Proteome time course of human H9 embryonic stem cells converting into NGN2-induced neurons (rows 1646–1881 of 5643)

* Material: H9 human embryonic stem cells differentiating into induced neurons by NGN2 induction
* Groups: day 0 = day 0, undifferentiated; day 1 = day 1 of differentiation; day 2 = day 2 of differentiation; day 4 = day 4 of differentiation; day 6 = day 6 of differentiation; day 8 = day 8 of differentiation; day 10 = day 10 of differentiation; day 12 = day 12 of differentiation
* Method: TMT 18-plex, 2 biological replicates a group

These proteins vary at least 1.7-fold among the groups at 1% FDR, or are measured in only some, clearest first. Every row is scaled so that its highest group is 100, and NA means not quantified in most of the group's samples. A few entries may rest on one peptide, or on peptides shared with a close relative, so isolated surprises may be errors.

| gene | accession | day 0 | day 1 | day 2 | day 4 | day 6 | day 8 | day 10 | day 12 |
| --- | --- | --- | --- | --- | --- | --- | --- | --- | --- |
| TET2 | Q6N021 | 22 | 47 | 51 | 73 | 81 | 95 | 100 | 92 |
| DENND2A | Q9ULE3 | 23 | 35 | 75 | 100 | 97 | 76 | 72 | 81 |
| GPT2 | Q8TD30 | 100 | 79 | 54 | 32 | 40 | 41 | 44 | 30 |
| PAK1 | Q13153 | 100 | 61 | 46 | 34 | 29 | 27 | 27 | 23 |
| PDXP | Q96GD0 | 22 | 23 | 35 | 46 | 56 | 84 | 100 | 100 |
| DNAAF9 | Q5TEA3 | 33 | 27 | 34 | 34 | 51 | 78 | 100 | 100 |
| LONRF2 | Q1L5Z9 | 29 | 28 | 30 | 40 | 64 | 76 | 82 | 100 |
| ZC2HC1A | Q96GY0 | 29 | 31 | 38 | 47 | 58 | 61 | 88 | 100 |
| MYCBP | Q99417 | 15 | 61 | 63 | 72 | 100 | 18 | 10 | 53 |
| UBE2S | Q16763 | 88 | 100 | 65 | 28 | 35 | 28 | 31 | 29 |
| DNMT1 | P26358 | 100 | 79 | 65 | 38 | 39 | 32 | 31 | 32 |
| DAPK1 | P53355 | 28 | 55 | 72 | 65 | 73 | 100 | 96 | 97 |
| RABGAP1 | Q9Y3P9 | 31 | 34 | 45 | 71 | 84 | 90 | 96 | 100 |
| NOL10 | Q9BSC4 | 100 | 45 | 33 | 28 | 23 | 18 | 20 | 22 |
| DAB1 | O75553 | 100 | 62 | 59 | 37 | 32 | 27 | 25 | 23 |
| DEPDC1 | Q5TB30 | 100 | 88 | 67 | 36 | 36 | 22 | 23 | 22 |
| PCTP | Q9UKL6 | 25 | 64 | 100 | 99 | 86 | 82 | 90 | 88 |
| PCDHGB7 | Q9Y5F8 | 89 | 100 | 63 | 34 | 34 | 33 | 34 | 30 |
| CTBS | Q01459 | 25 | 26 | 41 | 78 | 72 | 93 | 100 | 76 |
| B3GAT3 | O94766 | 31 | 37 | 63 | 84 | 100 | 95 | 97 | 98 |
| IFI16 | Q16666 | 20 | 100 | 59 | 42 | 29 | 30 | 28 | 27 |
| SEZ6 | Q53EL9 | 27 | 25 | 24 | 46 | 64 | 69 | 86 | 100 |
| IPO4 | Q8TEX9 | 100 | 72 | 56 | 48 | 40 | 39 | 33 | 30 |
| TMEM131L | A2VDJ0 | 100 | 70 | 55 | 44 | 41 | 38 | 34 | 29 |
| MRM1 | Q6IN84 | 100 | 71 | 49 | 38 | 28 | 24 | 23 | 20 |
| WDTC1 | Q8N5D0 | 19 | 49 | 74 | 91 | 100 | 48 | 40 | 68 |
| NOTCH2 | Q04721 | 76 | 73 | 100 | 83 | 66 | 54 | 42 | 29 |
| GPR108 | Q9NPR9 | 41 | 76 | 100 | 97 | 79 | 33 | 22 | 49 |
| GTPBP6 | O43824 | 84 | 73 | 100 | 72 | 62 | 34 | 32 | 31 |
| NT5DC2 | Q9H857 | 30 | 40 | 58 | 78 | 85 | 100 | 90 | 57 |
| TFRC | P02786 | 100 | 50 | 37 | 28 | 35 | 42 | 52 | 43 |
| EXTL2 | Q9UBQ6 | 56 | 100 | 92 | 40 | 34 | 31 | 29 | 29 |
| CPPED1 | Q9BRF8 | 27 | 39 | 56 | 54 | 52 | 72 | 86 | 100 |
| CACNG5 | Q9UF02 | 20 | 81 | 67 | 37 | 31 | 48 | 79 | 100 |
| BPHL | Q86WA6 | 37 | 28 | 35 | 51 | 57 | 88 | 100 | 79 |
| HGSNAT | Q68CP4 | 15 | 31 | 57 | 77 | 100 | 80 | 66 | 90 |
| CLIC6 | Q96NY7 | 47 | 99 | 100 | 62 | 32 | 29 | 30 | 21 |
| RBBP8 | Q99708 | 100 | 71 | 65 | 49 | 45 | 31 | 28 | 27 |
| CEP70 | Q8NHQ1 | 100 | 89 | 50 | 33 | 40 | 31 | 29 | 34 |
| KNSTRN | Q9Y448 | 100 | 84 | 78 | 37 | 38 | 32 | 34 | 32 |
| PDZD4 | Q76G19 | 100 | 18 | 10 | 11 | 13 | 10 | 18 | 14 |
| PYROXD2 | Q8N2H3 | 27 | 30 | 43 | 82 | 98 | 100 | 84 | 63 |
| CAD | P27708 | 100 | 75 | 56 | 44 | 41 | 40 | 34 | 30 |
| GOLM1 | Q8NBJ4 | 100 | 50 | 39 | 28 | 24 | 35 | 45 | 28 |
| APOOL | Q6UXV4 | 30 | 39 | 48 | 72 | 87 | 93 | 100 | 100 |
| TUBA1C | Q9BQE3 | 66 | 100 | 96 | 55 | 22 | 48 | 27 | 18 |
| FMNL2 | Q96PY5 | 27 | 31 | 45 | 72 | 94 | 73 | 79 | 100 |
| KLHL7 | Q8IXQ5 | 100 | 69 | 40 | 33 | 31 | 28 | 28 | 31 |
| CCDC93 | Q567U6 | 32 | 39 | 57 | 86 | 100 | 99 | 99 | 96 |
| RRP36 | Q96EU6 | 81 | 100 | 59 | 36 | 35 | 28 | 27 | 30 |
| CBR1 | P16152 | 100 | 53 | 37 | 30 | 26 | 32 | 33 | 31 |
| IVNS1ABP | Q9Y6Y0 | 100 | 47 | 32 | 26 | 27 | 34 | 36 | 30 |
| CIRBP | Q14011 | 23 | 33 | 38 | 67 | 75 | 86 | 100 | 92 |
| GALNT16 | Q8N428 | 26 | 50 | 87 | 60 | 90 | 96 | 100 | 76 |
| PXYLP1 | Q8TE99 | 46 | 99 | 100 | 47 | 39 | 32 | 24 | 23 |
| ZNF706 | Q9Y5V0 | 100 | 44 | 38 | 27 | 23 | 30 | 26 | 28 |
| EIF5B | O60841 | 100 | 43 | 32 | 32 | 29 | 26 | 22 | 28 |
| KLHL23 | Q8NBE8 | 29 | 34 | 21 | 27 | 26 | 100 | 73 | 58 |
| NOB1 | Q9ULX3 | 100 | 59 | 49 | 56 | 48 | 31 | 25 | 22 |
| MTBP | Q96DY7 | 78 | 100 | 90 | 46 | 47 | 32 | 33 | 28 |
| FLRT3 | Q9NZU0 | 18 | 63 | 28 | 38 | 32 | 100 | 74 | 59 |
| PRMT3 | O60678 | 100 | 67 | 65 | 49 | 37 | 37 | 35 | 27 |
| RABL2B | Q9UNT1 | 28 | 33 | 36 | 71 | 84 | 100 | 96 | 95 |
| MGAT5B | Q3V5L5 | 100 | 65 | 45 | 41 | 41 | 30 | 26 | 28 |
| HSPA12B | Q96MM6 | 27 | 37 | 67 | 75 | 68 | 79 | 92 | 100 |
| GALNT10 | Q86SR1 | 47 | 67 | 100 | 55 | 40 | 35 | 31 | 23 |
| DDX10 | Q13206 | 100 | 76 | 62 | 52 | 44 | 26 | 26 | 29 |
| ACOX2 | Q99424 | 23 | 23 | 23 | 28 | 38 | 100 | 95 | 91 |
| EMB | Q6PCB8 | 100 | 88 | 67 | 46 | 38 | 31 | 39 | 41 |
| AFAP1L1 | Q8TED9 | 25 | 55 | 100 | 46 | 31 | 29 | 17 | 14 |
| ACTR1B | P42025 | 28 | 31 | 52 | 65 | 75 | 94 | 100 | 100 |
| NPEPL1 | Q8NDH3 | 100 | 85 | 80 | 84 | 59 | 53 | 39 | 31 |
| NAGLU | P54802 | 31 | 40 | 70 | 100 | 97 | 87 | 97 | 85 |
| MYO6 | Q9UM54 | 26 | 52 | 83 | 100 | 98 | 78 | 82 | 88 |
| PYGB | P11216 | 31 | 36 | 47 | 50 | 59 | 83 | 97 | 100 |
| SYNJ2 | O15056 | 94 | 100 | 92 | 43 | 32 | 27 | 29 | 30 |
| TRIT1 | Q9H3H1 | 100 | 61 | 59 | 53 | 41 | 31 | 29 | 21 |
| UBAP2 | Q5T6F2 | 100 | 83 | 55 | 37 | 34 | 38 | 34 | 31 |
| DNMT3A | Q9Y6K1 | 100 | 56 | 49 | 51 | 39 | 40 | 30 | 26 |
| KAZN | Q674X7 | 30 | 34 | 34 | 47 | 56 | 65 | 86 | 100 |
| USP37 | Q86T82 | 100 | 80 | 69 | 49 | 47 | 30 | 35 | 37 |
| LYRM1 | O43325 | 31 | 38 | 52 | 91 | 92 | 100 | 93 | 73 |
| PAK1IP1 | Q9NWT1 | 100 | 49 | 31 | 31 | 31 | 28 | 26 | 24 |
| RRBP1 | Q9P2E9 | 100 | 67 | 63 | 55 | 44 | 20 | 39 | 37 |
| BBS9 | Q3SYG4 | 29 | 31 | 35 | 54 | 77 | 96 | 100 | 96 |
| ARHGAP33 | O14559 | 35 | 27 | 34 | 37 | 57 | 71 | 90 | 100 |
| JAM3 | Q9BX67 | 29 | 13 | 17 | 13 | 11 | 70 | 100 | 23 |
| ATP1B1 | P05026 | 35 | 29 | 30 | 29 | 39 | 55 | 94 | 100 |
| NMNAT1 | Q9HAN9 | 31 | 39 | 59 | 93 | 100 | 93 | 87 | 79 |
| NSF | P46459 | 30 | 49 | 72 | 78 | 78 | 86 | 95 | 100 |
| CCDC22 | O60826 | 30 | 36 | 60 | 78 | 85 | 100 | 96 | 85 |
| NGRN | Q9NPE2 | 100 | 85 | 62 | 47 | 36 | 34 | 33 | 25 |
| MARCHF5 | Q9NX47 | 35 | 33 | 34 | 59 | 85 | 95 | 100 | 97 |
| TXNIP | Q9H3M7 | 21 | 20 | 23 | 90 | 100 | 67 | 65 | 69 |
| INHBE | P58166 | 24 | 100 | 66 | 81 | 100 | 40 | 40 | 42 |
| KLHL42 | Q9P2K6 | 28 | 36 | 46 | 75 | 79 | 93 | 100 | 91 |
| FBLN2 | P98095 | 28 | 26 | 62 | 100 | 91 | 58 | 56 | 39 |
| ATG2A | Q2TAZ0 | 85 | 92 | 100 | 47 | 37 | 44 | 36 | 30 |
| CEP43 | O95684 | 100 | 59 | 44 | 43 | 40 | 33 | 31 | 30 |
| SLTM | Q9NWH9 | 100 | 82 | 71 | 70 | 65 | 29 | 27 | 44 |
| CLK4 | Q9HAZ1 | 100 | 82 | 65 | 41 | 34 | 31 | 27 | 30 |
| LPL | P06858 | 100 | 31 | 13 | 20 | 18 | 15 | 25 | 32 |
| TLN1 | Q9Y490 | 100 | 87 | 92 | 79 | 58 | 52 | 40 | 29 |
| RGL3 | Q3MIN7 | 100 | 62 | 37 | 22 | 27 | 28 | 33 | 28 |
| DPYS | Q14117 | 29 | 22 | 20 | 26 | 35 | 88 | 100 | 100 |
| POMT1 | Q9Y6A1 | 31 | 45 | 63 | 75 | 97 | 98 | 95 | 100 |
| PXDC1 | Q5TGL8 | 23 | 30 | 64 | 78 | 90 | 100 | 90 | 79 |
| COL6A2 | P12110 | 96 | 100 | 70 | 29 | 24 | 43 | 33 | 28 |
| MAST3 | O60307 | 39 | 27 | 45 | 54 | 66 | 71 | 88 | 100 |
| ADCK5 | Q3MIX3 | 28 | 35 | 55 | 63 | 73 | 90 | 100 | 85 |
| MRM3 | Q9HC36 | 100 | 73 | 70 | 60 | 51 | 35 | 32 | 27 |
| FAU | P62861 | 100 | 66 | 55 | 43 | 42 | 27 | 32 | 32 |
| GMIP | Q9P107 | 28 | 30 | 51 | 31 | 59 | 73 | 86 | 100 |
| CCNB2 | O95067 | 100 | 93 | 64 | 36 | 38 | 32 | 29 | 27 |
| ZNF511 | Q8NB15 | 99 | 96 | 100 | 96 | 84 | 36 | 21 | 41 |
| PANX1 | Q96RD7 | 38 | 32 | 34 | 37 | 49 | 65 | 85 | 100 |
| CCDC117 | Q8IWD4 | 42 | 75 | 80 | 90 | 100 | 33 | 19 | 57 |
| AMOTL2 | Q9Y2J4 | 35 | 100 | 63 | 67 | 57 | 30 | 18 | 36 |
| BAX | Q07812 | 30 | 24 | 28 | 62 | 72 | 90 | 100 | 96 |
| GRAMD1A | Q96CP6 | 100 | 45 | 30 | 21 | 23 | 33 | 34 | 32 |
| TXLNG | Q9NUQ3 | 100 | 60 | 42 | 33 | 29 | 32 | 32 | 28 |
| MTARC2 | Q969Z3 | 100 | 84 | 69 | 42 | 35 | 35 | 33 | 32 |
| NFATC4 | Q14934 | 31 | 96 | 99 | 100 | 90 | 88 | 81 | 61 |
| B3GALT1 | Q9Y5Z6 | 100 | 28 | 17 | 17 | 31 | 29 | 29 | 23 |
| HDAC10 | Q969S8 | 100 | 94 | 80 | 61 | 53 | 50 | 35 | 28 |
| FRMD4A | Q9P2Q2 | 43 | 26 | 31 | 54 | 64 | 71 | 94 | 100 |
| ZNF512 | Q96ME7 | 31 | 32 | 33 | 46 | 57 | 90 | 91 | 100 |
| EPS8 | Q12929 | 31 | 53 | 44 | 85 | 100 | 92 | 89 | 86 |
| FLNB | O75369 | 74 | 100 | 91 | 64 | 60 | 54 | 41 | 30 |
| KIAA1191 | Q96A73 | 29 | 65 | 77 | 67 | 61 | 93 | 100 | 87 |
| TIMM17A | Q99595 | 95 | 100 | 82 | 38 | 31 | 31 | 26 | 25 |
| RPLP1 | P05386 | 25 | 100 | 70 | 51 | 55 | 65 | 61 | 55 |
| ZC3H15 | Q8WU90 | 100 | 71 | 56 | 52 | 46 | 31 | 36 | 38 |
| FAM111B | Q6SJ93 | 73 | 100 | 61 | 46 | 59 | 31 | 34 | 38 |
| CDCA8 | Q53HL2 | 62 | 100 | 85 | 44 | 59 | 23 | 18 | 35 |
| MREG | Q8N565 | 100 | 43 | 42 | 21 | 27 | 23 | 28 | 34 |
| TTC7A | Q9ULT0 | 42 | 90 | 100 | 80 | 59 | 28 | 17 | 19 |
| OXSM | Q9NWU1 | 29 | 35 | 48 | 73 | 82 | 94 | 100 | 97 |
| OCRL | Q01968 | 32 | 37 | 47 | 61 | 72 | 84 | 96 | 100 |
| FANCD2 | Q9BXW9 | 86 | 100 | 90 | 58 | 58 | 32 | 33 | 31 |
| YEATS4 | O95619 | 100 | 25 | 20 | 15 | 13 | 54 | 64 | 21 |
| TUBB4B | P68371 | 32 | 39 | 37 | 33 | 38 | 96 | 100 | 82 |
| EHHADH | Q08426 | 31 | 73 | 100 | 72 | 58 | 50 | 46 | 35 |
| SLX9 | Q9NSI2 | 100 | 64 | 44 | 42 | 37 | 35 | 32 | 29 |
| NOVA2 | Q9UNW9 | 55 | 87 | 59 | 24 | 23 | 100 | 71 | 57 |
| MCL1 | Q07820 | 100 | 60 | 40 | 42 | 29 | 36 | 30 | 25 |
| CEP41 | Q9BYV8 | 43 | 31 | 37 | 55 | 72 | 56 | 79 | 100 |
| ITGA3 | P26006 | 79 | 88 | 87 | 100 | 66 | 27 | 24 | 38 |
| CAMK4 | Q16566 | 32 | 49 | 90 | 100 | 93 | 97 | 97 | 87 |
| NECTIN3 | Q9NQS3 | 40 | 28 | 35 | 84 | 100 | 73 | 84 | 69 |
| DNTTIP2 | Q5QJE6 | 100 | 59 | 40 | 32 | 27 | 27 | 28 | 26 |
| RNF149 | Q8NC42 | 77 | 100 | 55 | 34 | 34 | 31 | 28 | 27 |
| PDF | Q9HBH1 | 100 | 69 | 57 | 42 | 33 | 32 | 32 | 29 |
| SOX11 | P35716 | 22 | 27 | 32 | 45 | 59 | 95 | 98 | 100 |
| SLC25A10 | Q9UBX3 | 35 | 31 | 64 | 75 | 82 | 81 | 100 | 99 |
| MPPED2 | Q15777 | 26 | 23 | 30 | 60 | 78 | 82 | 100 | 100 |
| ARHGEF12 | Q9NZN5 | 32 | 47 | 67 | 88 | 96 | 96 | 100 | 96 |
| SBF1 | O95248 | 31 | 35 | 52 | 59 | 68 | 71 | 86 | 100 |
| FNDC3B | Q53EP0 | 100 | 90 | 74 | 85 | 61 | 48 | 39 | 32 |
| ARL10 | Q8N8L6 | 34 | 28 | 38 | 48 | 66 | 84 | 91 | 100 |
| TTF1 | Q15361 | 100 | 61 | 45 | 49 | 45 | 24 | 26 | 33 |
| HOOK3 | Q86VS8 | 31 | 48 | 65 | 83 | 92 | 100 | 97 | 99 |
| HMGB1 | P09429 | 60 | 24 | 21 | 21 | 17 | 76 | 100 | 35 |
| MGME1 | Q9BQP7 | 100 | 83 | 79 | 53 | 45 | 41 | 38 | 32 |
| ENO2 | P09104 | 49 | 77 | 62 | 36 | 25 | 55 | 77 | 100 |
| VWA5B2 | Q8N398 | 19 | 57 | 100 | 42 | 31 | 48 | 56 | 57 |
| TARBP1 | Q13395 | 100 | 60 | 68 | 58 | 33 | 23 | 21 | 16 |
| EVI5L | Q96CN4 | 29 | 40 | 50 | 49 | 56 | 83 | 95 | 100 |
| PPP1R12B | O60237 | 27 | 41 | 67 | 76 | 83 | 85 | 97 | 100 |
| PPME1 | Q9Y570 | 32 | 42 | 53 | 77 | 84 | 94 | 100 | 96 |
| ASAH1 | Q13510 | 21 | 29 | 40 | 63 | 78 | 50 | 68 | 100 |
| EIF2S2 | P20042 | 100 | 64 | 52 | 51 | 53 | 21 | 29 | 39 |
| GNPDA2 | Q8TDQ7 | 30 | 43 | 49 | 78 | 85 | 100 | 97 | 92 |
| TMEM30A | Q9NV96 | 37 | 24 | 22 | 24 | 29 | 56 | 100 | 42 |
| FAHD1 | Q6P587 | 34 | 33 | 37 | 55 | 75 | 88 | 96 | 100 |
| CALCOCO2 | Q13137 | 29 | 100 | 100 | 70 | 74 | 58 | 54 | 76 |
| UTP14A | Q9BVJ6 | 100 | 67 | 49 | 52 | 43 | 29 | 24 | 30 |
| PM20D2 | Q8IYS1 | 100 | 85 | 79 | 28 | 28 | 26 | 25 | 30 |
| PDXDC1 | Q6P996 | 100 | 100 | 84 | 45 | 36 | 33 | 32 | 33 |
| ABCC5 | O15440 | 84 | 100 | 96 | 34 | 35 | 29 | 32 | 29 |
| PGBD5 | Q8N414 | 44 | 26 | 31 | 30 | 42 | 61 | 79 | 100 |
| TBC1D2B | Q9UPU7 | 26 | 62 | 100 | 90 | 74 | 57 | 57 | 76 |
| RBM41 | Q96IZ5 | 100 | 77 | 54 | 47 | 40 | 30 | 29 | 29 |
| MYH14 | Q7Z406 | 100 | 91 | 66 | 48 | 40 | 31 | 40 | 33 |
| ANXA11 | P50995 | 100 | 97 | 79 | 70 | 51 | 39 | 31 | 28 |
| RAB31 | Q13636 | 100 | 93 | 78 | 41 | 30 | 32 | 33 | 33 |
| S100A13 | Q99584 | 29 | 52 | 100 | 100 | 79 | 63 | 72 | 77 |
| HINT3 | Q9NQE9 | 26 | 25 | 27 | 33 | 33 | 81 | 100 | 48 |
| TM7SF2 | O76062 | 25 | 43 | 58 | 55 | 63 | 87 | 100 | 96 |
| NUCB2 | P80303 | 31 | 71 | 72 | 79 | 98 | 99 | 100 | 98 |
| H4C1 | P62805 | 33 | 19 | 18 | 14 | 17 | 62 | 100 | 27 |
| DAZAP2 | Q15038 | 32 | 25 | 33 | 71 | 84 | 90 | 81 | 100 |
| CSRP2 | Q16527 | 52 | 100 | 58 | 32 | 31 | 37 | 29 | 26 |
| UTP6 | Q9NYH9 | 100 | 63 | 45 | 42 | 36 | 29 | 27 | 28 |
| EEF1D | P29692 | 100 | 77 | 63 | 49 | 41 | 28 | 33 | 35 |
| MAGEA4 | P43358 | 100 | 95 | 44 | 25 | 26 | 19 | 18 | 22 |
| SLC16A3 | O15427 | 62 | 100 | 74 | 52 | 32 | 25 | 24 | 25 |
| FAM76B | Q5HYJ3 | 55 | 44 | 33 | 67 | 100 | 18 | 16 | 33 |
| DYSF | O75923 | 100 | 83 | 59 | 59 | 46 | 36 | 34 | 33 |
| ATAD3B | Q5T9A4 | 100 | 77 | 55 | 43 | 40 | 34 | 31 | 39 |
| VPS36 | Q86VN1 | 32 | 44 | 59 | 82 | 90 | 88 | 89 | 100 |
| PTCD2 | Q8WV60 | 97 | 74 | 95 | 100 | 73 | 38 | 39 | 28 |
| NDNF | Q8TB73 | 39 | 18 | 34 | 67 | 100 | 29 | 33 | 28 |
| DDX54 | Q8TDD1 | 100 | 66 | 45 | 40 | 34 | 31 | 28 | 32 |
| PTPRF | P10586 | 55 | 41 | 32 | 65 | 91 | 76 | 93 | 100 |
| RPS6KA1 | Q15418 | 99 | 94 | 100 | 70 | 46 | 41 | 38 | 32 |
| NUDT3 | O95989 | 33 | 24 | 24 | 34 | 44 | 74 | 100 | 89 |
| COX6A1 | P12074 | 16 | 41 | 45 | 62 | 100 | 29 | 19 | 64 |
| PABPC4L | P0CB38 | 71 | 100 | 56 | 46 | 36 | 40 | 35 | 27 |
| SEMA4F | O95754 | 18 | 40 | 62 | 59 | 78 | 99 | 100 | 93 |
| DEF6 | Q9H4E7 | 100 | 96 | 100 | 78 | 41 | 40 | 26 | 21 |
| NPHP3 | Q7Z494 | 68 | 83 | 100 | 89 | 66 | 57 | 41 | 32 |
| CA3 | P07451 | 26 | 43 | 69 | 100 | 76 | 79 | 66 | 54 |
| TIMM13 | Q9Y5L4 | 100 | 55 | 48 | 50 | 46 | 28 | 30 | 29 |
| HHAT | Q5VTY9 | NA | NA | 17 | 48 | 63 | 84 | 100 | 98 |
| SLC6A8 | P48029 | 100 | 63 | 41 | 26 | 26 | 32 | 37 | 38 |
| BCAR3 | O75815 | 100 | 36 | 26 | 27 | 29 | 29 | 38 | 38 |
| SNPH | O15079 | 28 | 87 | 100 | 55 | 59 | 82 | 93 | 93 |
| G2E3 | Q7L622 | 100 | 89 | 46 | 29 | 25 | 30 | 29 | 30 |
| DCAKD | Q8WVC6 | 34 | 36 | 50 | 66 | 78 | 97 | 100 | 93 |
| RRP1 | P56182 | 100 | 61 | 44 | 34 | 36 | 22 | 19 | 24 |
| RGL2 | O15211 | 49 | 37 | 33 | 52 | 68 | 88 | 99 | 100 |
| PTPN4 | P29074 | 29 | 40 | 47 | 72 | 88 | 83 | 90 | 100 |
| MELK | Q14680 | 91 | 100 | 89 | 48 | 36 | 28 | 24 | 23 |
| SMTNL2 | Q2TAL5 | 24 | 100 | 58 | 76 | 69 | 45 | 33 | 31 |
| SCARB1 | Q8WTV0 | 91 | 64 | 100 | 82 | 66 | 46 | 40 | 32 |
| SLITRK4 | Q8IW52 | 85 | 100 | 92 | 69 | 51 | 34 | 28 | 29 |
| HSPB8 | Q9UJY1 | 100 | 92 | 78 | 51 | 29 | 29 | 26 | 22 |
| UNC5B | Q8IZJ1 | 70 | 45 | 100 | 39 | 29 | 26 | 27 | 24 |
| RGS7 | P49802 | 25 | 31 | 45 | 51 | 61 | 83 | 89 | 100 |
| APEX2 | Q9UBZ4 | 100 | 100 | 66 | 65 | 56 | 33 | 33 | 36 |
| SLC9A9 | Q8IVB4 | 17 | 33 | 32 | 33 | 36 | 57 | 63 | 100 |
| VTI1A | Q96AJ9 | 26 | 32 | 40 | 52 | 59 | 94 | 100 | 90 |
| TMEM135 | Q86UB9 | 100 | 95 | 93 | 45 | 42 | 32 | 36 | 32 |
| TNFRSF10B | O14763 | 51 | 30 | 54 | 89 | 83 | 86 | 100 | 97 |
| TTC5 | Q8N0Z6 | 32 | 39 | 42 | 53 | 70 | 81 | 85 | 100 |